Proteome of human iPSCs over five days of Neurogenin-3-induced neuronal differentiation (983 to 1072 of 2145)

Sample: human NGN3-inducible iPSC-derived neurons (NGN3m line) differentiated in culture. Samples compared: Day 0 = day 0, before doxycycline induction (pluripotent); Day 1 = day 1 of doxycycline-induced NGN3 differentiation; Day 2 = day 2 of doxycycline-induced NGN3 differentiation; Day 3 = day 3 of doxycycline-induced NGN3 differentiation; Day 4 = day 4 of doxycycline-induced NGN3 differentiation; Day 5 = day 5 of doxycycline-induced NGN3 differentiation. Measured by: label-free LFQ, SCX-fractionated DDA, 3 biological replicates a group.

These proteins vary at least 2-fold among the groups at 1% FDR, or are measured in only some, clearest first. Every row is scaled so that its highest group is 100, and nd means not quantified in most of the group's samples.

Carbonyl reductase [NADPH] 1 (CBR1): Day 0 = 100, Day 1 = 78, Day 2 = 67, Day 3 = 61, Day 4 = 48, Day 5 = 41; Glucosamine 6-phosphate N-acetyltransferase (GNPNAT1): Day 0 = 100, Day 1 = 83, Day 2 = 63, Day 3 = 59, Day 4 = 44, Day 5 = 34; RNA-binding protein MEX3B (MEX3B): Day 0 = 35, Day 1 = 80, Day 2 = 77, Day 3 = 72, Day 4 = 100, Day 5 = 93; Complex I assembly factor ACAD9, mitochondrial (ACAD9): Day 0 = 38, Day 1 = 41, Day 2 = 48, Day 3 = 55, Day 4 = 71, Day 5 = 100; Serine/threonine-protein kinase RIO2 (RIOK2): Day 0 = 100, Day 1 = 98, Day 2 = 64, Day 3 = 51, Day 4 = 50, Day 5 = 29; Glutathione S-transferase P (GSTP1): Day 0 = 52, Day 1 = 72, Day 2 = 100, Day 3 = 80, Day 4 = 58, Day 5 = 42; Proteasome assembly chaperone 1 (PSMG1): Day 0 = 100, Day 1 = 74, Day 2 = 77, Day 3 = 70, Day 4 = 57, Day 5 = 38; NADH dehydrogenase [ubiquinone] 1 beta subcomplex subunit 8, mitochondrial (NDUFB8): Day 0 = 43, Day 1 = 41, Day 2 = 36, Day 3 = 46, Day 4 = 63, Day 5 = 100; Guanine nucleotide exchange factor VAV2 (VAV2): Day 0 = 43, Day 1 = 37, Day 2 = 55, Day 3 = 59, Day 4 = 94, Day 5 = 100; Protein LSM14 homolog B (LSM14B): Day 0 = 100, Day 1 = 80, Day 2 = 66, Day 3 = 51, Day 4 = 46, Day 5 = 34; Cathepsin B (CTSB): Day 0 = 49, Day 1 = 32, Day 2 = 57, Day 3 = 88, Day 4 = 100, Day 5 = 81.
Serine/threonine-protein kinase N1 (PKN1): Day 0 = 100, Day 1 = 44, Day 2 = 32, Day 3 = 42, Day 4 = 56, Day 5 = 50; Acyl-CoA-binding domain-containing protein 7 (ACBD7): Day 0 = 46, Day 1 = 75, Day 2 = 100, Day 3 = 68, Day 4 = 28, Day 5 = 26; Transcription factor COE1 (EBF1): Day 0 = nd, Day 1 = nd, Day 2 = nd, Day 3 = 32, Day 4 = 77, Day 5 = 100; Ubiquitin carboxyl-terminal hydrolase 8 (USP8): Day 0 = 100, Day 1 = 61, Day 2 = 51, Day 3 = 47, Day 4 = 41, Day 5 = 43; Lamin-B2 (LMNB2): Day 0 = 44, Day 1 = 48, Day 2 = 62, Day 3 = 76, Day 4 = 88, Day 5 = 100; Enoyl-CoA delta isomerase 2 (ECI2): Day 0 = 73, Day 1 = 44, Day 2 = 42, Day 3 = 44, Day 4 = 52, Day 5 = 100; Pyrroline-5-carboxylate reductase 1, mitochondrial (PYCR1): Day 0 = 41, Day 1 = 38, Day 2 = 38, Day 3 = 48, Day 4 = 61, Day 5 = 100; Triple functional domain protein (TRIO): Day 0 = 45, Day 1 = 37, Day 2 = 40, Day 3 = 48, Day 4 = 70, Day 5 = 100; Spermine synthase (SMS): Day 0 = 100, Day 1 = 85, Day 2 = 58, Day 3 = 61, Day 4 = 45, Day 5 = 41; Ubiquitin carboxyl-terminal hydrolase 10 (USP10): Day 0 = 100, Day 1 = 84, Day 2 = 66, Day 3 = 69, Day 4 = 56, Day 5 = 45; Dihydrolipoyllysine-residue succinyltransferase component of 2-oxoglutarate dehydrogenase complex, mitochondrial (DLST): Day 0 = 59, Day 1 = 45, Day 2 = 48, Day 3 = 50, Day 4 = 58, Day 5 = 100.
Prostaglandin E synthase 2 (PTGES2): Day 0 = 45, Day 1 = 37, Day 2 = 31, Day 3 = 34, Day 4 = 43, Day 5 = 100; Malignant T-cell-amplified sequence 1 (MCTS1): Day 0 = 68, Day 1 = 100, Day 2 = 100, Day 3 = 72, Day 4 = 80, Day 5 = 43; Histone-lysine N-methyltransferase NSD3 (NSD3): Day 0 = 39, Day 1 = 46, Day 2 = 44, Day 3 = 50, Day 4 = 75, Day 5 = 100; Bifunctional 3'-phosphoadenosine 5'-phosphosulfate synthase 1 (PAPSS1): Day 0 = 100, Day 1 = 91, Day 2 = 71, Day 3 = 60, Day 4 = 57, Day 5 = 42; DnaJ homolog subfamily C member 8 (DNAJC8): Day 0 = 76, Day 1 = 98, Day 2 = 99, Day 3 = 100, Day 4 = 86, Day 5 = 32; Histone acetyltransferase type B catalytic subunit (HAT1): Day 0 = 54, Day 1 = 74, Day 2 = 78, Day 3 = 100, Day 4 = 68, Day 5 = 40; Caldesmon 1 (CALD1): Day 0 = 100, Day 1 = 99, Day 2 = 99, Day 3 = 85, Day 4 = 69, Day 5 = 40; Signal transducing adapter molecule 1 (STAM): Day 0 = 41, Day 1 = 54, Day 2 = 75, Day 3 = 85, Day 4 = 100, Day 5 = 89; Gamma-glutamyl hydrolase (GGH): Day 0 = 44, Day 1 = 63, Day 2 = 74, Day 3 = 84, Day 4 = 94, Day 5 = 100; Retrotransposon-derived protein PEG10 (PEG10): Day 0 = 48, Day 1 = 43, Day 2 = nd, Day 3 = 40, Day 4 = 100, Day 5 = 79; Protein S100-A10 (S100A10): Day 0 = 82, Day 1 = 54, Day 2 = 38, Day 3 = 35, Day 4 = 85, Day 5 = 100.
High mobility group nucleosome-binding domain-containing protein 5 (HMGN5): Day 0 = 71, Day 1 = 100, Day 2 = 85, Day 3 = 70, Day 4 = 56, Day 5 = 30; Unconventional myosin-Ie (MYO1E): Day 0 = 100, Day 1 = 56, Day 2 = 39, Day 3 = 31, Day 4 = 41, Day 5 = 44; Zinc phosphodiesterase ELAC protein 2 (ELAC2): Day 0 = 100, Day 1 = 77, Day 2 = 61, Day 3 = 58, Day 4 = 51, Day 5 = 45; Regulator of nonsense transcripts 2 (UPF2): Day 0 = 100, Day 1 = 76, Day 2 = 62, Day 3 = 52, Day 4 = 50, Day 5 = 40; AT-rich interactive domain-containing protein 1B (ARID1B): Day 0 = 40, Day 1 = 47, Day 2 = 47, Day 3 = 58, Day 4 = 77, Day 5 = 100; Cullin-1 (CUL1): Day 0 = 69, Day 1 = 100, Day 2 = 92, Day 3 = 72, Day 4 = 62, Day 5 = 42; Kinesin-like protein KIFC1 (KIFC1): Day 0 = 71, Day 1 = 72, Day 2 = 100, Day 3 = 80, Day 4 = 41, Day 5 = 35; BRCA2 and CDKN1A-interacting protein (BCCIP): Day 0 = 86, Day 1 = 93, Day 2 = 100, Day 3 = 83, Day 4 = 61, Day 5 = 42; Sodium/calcium exchanger 2 (SLC8A2): Day 0 = nd, Day 1 = nd, Day 2 = nd, Day 3 = nd, Day 4 = 35, Day 5 = 100; Heterogeneous nuclear ribonucleoprotein H (HNRNPH1): Day 0 = 47, Day 1 = 53, Day 2 = 57, Day 3 = 65, Day 4 = 64, Day 5 = 100; Phosphatidylinositol 4-phosphate 3-kinase C2 domain-containing subunit beta (PIK3C2B): Day 0 = nd, Day 1 = nd, Day 2 = 30, Day 3 = 56, Day 4 = 68, Day 5 = 100.
Kinetochore protein Nuf2 (NUF2): Day 0 = 85, Day 1 = 84, Day 2 = 88, Day 3 = 100, Day 4 = 46, Day 5 = 28; Probable ATP-dependent RNA helicase DDX6 (DDX6): Day 0 = 100, Day 1 = 92, Day 2 = 67, Day 3 = 58, Day 4 = 53, Day 5 = 48; Isochorismatase domain-containing protein 1 (ISOC1): Day 0 = 100, Day 1 = 98, Day 2 = 97, Day 3 = 78, Day 4 = 58, Day 5 = 40; Glutathione S-transferase LANCL1 (LANCL1): Day 0 = 32, Day 1 = 48, Day 2 = 71, Day 3 = 85, Day 4 = 100, Day 5 = 75; Talin-1 (TLN1): Day 0 = 100, Day 1 = 91, Day 2 = 88, Day 3 = 78, Day 4 = 68, Day 5 = 48; NADH dehydrogenase [ubiquinone] iron-sulfur protein 7, mitochondrial (NDUFS7): Day 0 = 41, Day 1 = 49, Day 2 = 47, Day 3 = 59, Day 4 = 82, Day 5 = 100; NEDD8-activating enzyme E1 regulatory subunit (NAE1): Day 0 = 83, Day 1 = 82, Day 2 = 86, Day 3 = 100, Day 4 = 89, Day 5 = 44; Peptidyl-prolyl cis-trans isomerase D (PPID): Day 0 = 83, Day 1 = 100, Day 2 = 97, Day 3 = 83, Day 4 = 75, Day 5 = 46; Inositol polyphosphate 1-phosphatase (INPP1): Day 0 = nd, Day 1 = 85, Day 2 = 100, Day 3 = 91, Day 4 = 58, Day 5 = 35; Cell adhesion molecule 2 (CADM2): Day 0 = nd, Day 1 = nd, Day 2 = nd, Day 3 = 28, Day 4 = 59, Day 5 = 100; Poly(A) polymerase alpha (PAPOLA): Day 0 = 65, Day 1 = 84, Day 2 = 84, Day 3 = 100, Day 4 = 63, Day 5 = 40.
Extended synaptotagmin-2 (ESYT2): Day 0 = 49, Day 1 = 38, Day 2 = 39, Day 3 = 40, Day 4 = 53, Day 5 = 100; Ras-related protein Rap-2c (RAP2C): Day 0 = 47, Day 1 = 44, Day 2 = 31, Day 3 = 45, Day 4 = 71, Day 5 = 100; Cytoskeleton-associated protein 2 (CKAP2): Day 0 = 86, Day 1 = 100, Day 2 = 92, Day 3 = 80, Day 4 = 36, Day 5 = nd; ATPase WRNIP1 (WRNIP1): Day 0 = 33, Day 1 = 42, Day 2 = 69, Day 3 = 100, Day 4 = 77, Day 5 = 42; L-xylulose reductase (DCXR): Day 0 = 56, Day 1 = 43, Day 2 = 51, Day 3 = 73, Day 4 = 88, Day 5 = 100; eIF5-mimic protein 1 (BZW2): Day 0 = 78, Day 1 = 67, Day 2 = 67, Day 3 = 100, Day 4 = 47, Day 5 = 32; Ataxin-2-like protein (ATXN2L): Day 0 = 96, Day 1 = 100, Day 2 = 89, Day 3 = 82, Day 4 = 75, Day 5 = 41; Glutaredoxin-3 (GLRX3): Day 0 = 100, Day 1 = 100, Day 2 = 92, Day 3 = 79, Day 4 = 70, Day 5 = 44; U4/U6.U5 small nuclear ribonucleoprotein 27 kDa protein (SNRNP27): Day 0 = 34, Day 1 = 56, Day 2 = 76, Day 3 = 100, Day 4 = 85, Day 5 = 56; Large ribosomal subunit protein uL1 (RPL10A): Day 0 = 97, Day 1 = 100, Day 2 = 79, Day 3 = 66, Day 4 = 65, Day 5 = 40; Protein phosphatase 1 regulatory subunit 21 (PPP1R21): Day 0 = 45, Day 1 = 37, Day 2 = 34, Day 3 = 57, Day 4 = 81, Day 5 = 100.
Serine beta-lactamase-like protein LACTB, mitochondrial (LACTB): Day 0 = 29, Day 1 = 27, Day 2 = 34, Day 3 = 36, Day 4 = 58, Day 5 = 100; Carboxypeptidase D (CPD): Day 0 = 100, Day 1 = 56, Day 2 = 41, Day 3 = 43, Day 4 = 44, Day 5 = 77; Tripartite motif-containing protein 2 (TRIM2): Day 0 = 46, Day 1 = 35, Day 2 = 32, Day 3 = 44, Day 4 = 49, Day 5 = 100; Zinc finger protein 385A (ZNF385A): Day 0 = nd, Day 1 = nd, Day 2 = nd, Day 3 = 28, Day 4 = 78, Day 5 = 100; Diphosphomevalonate decarboxylase (MVD): Day 0 = 100, Day 1 = 97, Day 2 = 82, Day 3 = 59, Day 4 = 53, Day 5 = 44; Cathepsin L2 (CTSV): Day 0 = 100, Day 1 = 69, Day 2 = 38, Day 3 = 29, Day 4 = nd, Day 5 = nd; Pentatricopeptide repeat-containing protein 1, mitochondrial (PTCD1): Day 0 = 62, Day 1 = 43, Day 2 = 42, Day 3 = 51, Day 4 = 54, Day 5 = 100; Glomulin (GLMN): Day 0 = 100, Day 1 = 92, Day 2 = 71, Day 3 = 54, Day 4 = 39, Day 5 = 39; Transcription factor SOX-10 (SOX10): Day 0 = nd, Day 1 = 77, Day 2 = 100, Day 3 = 61, Day 4 = 24, Day 5 = nd; Transcription intermediary factor 1-beta (TRIM28): Day 0 = 89, Day 1 = 100, Day 2 = 87, Day 3 = 75, Day 4 = 59, Day 5 = 50; Synaptotagmin-7 (SYT7): Day 0 = nd, Day 1 = nd, Day 2 = 35, Day 3 = 56, Day 4 = 100, Day 5 = 79.
Sorting nexin-9 (SNX9): Day 0 = 42, Day 1 = 67, Day 2 = 100, Day 3 = 92, Day 4 = 92, Day 5 = 89; UDP-glucose 6-dehydrogenase (UGDH): Day 0 = 84, Day 1 = 100, Day 2 = 92, Day 3 = 75, Day 4 = 61, Day 5 = 41; Retinoblastoma-associated protein (RB1): Day 0 = nd, Day 1 = 30, Day 2 = 60, Day 3 = 100, Day 4 = 65, Day 5 = 38; N-alpha-acetyltransferase 10 (NAA10): Day 0 = 80, Day 1 = 91, Day 2 = 100, Day 3 = 92, Day 4 = 83, Day 5 = 37; Mitochondrial dicarboxylate carrier (B4DLN1): Day 0 = 83, Day 1 = 42, Day 2 = 45, Day 3 = 53, Day 4 = 67, Day 5 = 100; Tyrosine-protein phosphatase non-receptor type 1 (PTPN1): Day 0 = 47, Day 1 = 44, Day 2 = 49, Day 3 = 54, Day 4 = 78, Day 5 = 100; UMP-CMP kinase (CMPK1): Day 0 = 43, Day 1 = 56, Day 2 = 83, Day 3 = 100, Day 4 = 89, Day 5 = 88; Immunoglobulin superfamily member 3 (IGSF3): Day 0 = nd, Day 1 = nd, Day 2 = 27, Day 3 = 31, Day 4 = 34, Day 5 = 100; High mobility group protein B1 (HMGB1/HMGB1P1): Day 0 = 38, Day 1 = 78, Day 2 = 100, Day 3 = 75, Day 4 = 66, Day 5 = 33; Septin-9 (SEPTIN9): Day 0 = 44, Day 1 = 67, Day 2 = 89, Day 3 = 100, Day 4 = 85, Day 5 = 75; Caprin-1 (CAPRIN1): Day 0 = 88, Day 1 = 100, Day 2 = 75, Day 3 = 63, Day 4 = 59, Day 5 = 45.
Serine/threonine-protein phosphatase 4 regulatory subunit 3A (PPP4R3A): Day 0 = 85, Day 1 = 100, Day 2 = 93, Day 3 = 98, Day 4 = 79, Day 5 = 41; Sarcoplasmic/endoplasmic reticulum calcium ATPase 2 (ATP2A2): Day 0 = 48, Day 1 = 51, Day 2 = 59, Day 3 = 66, Day 4 = 72, Day 5 = 100.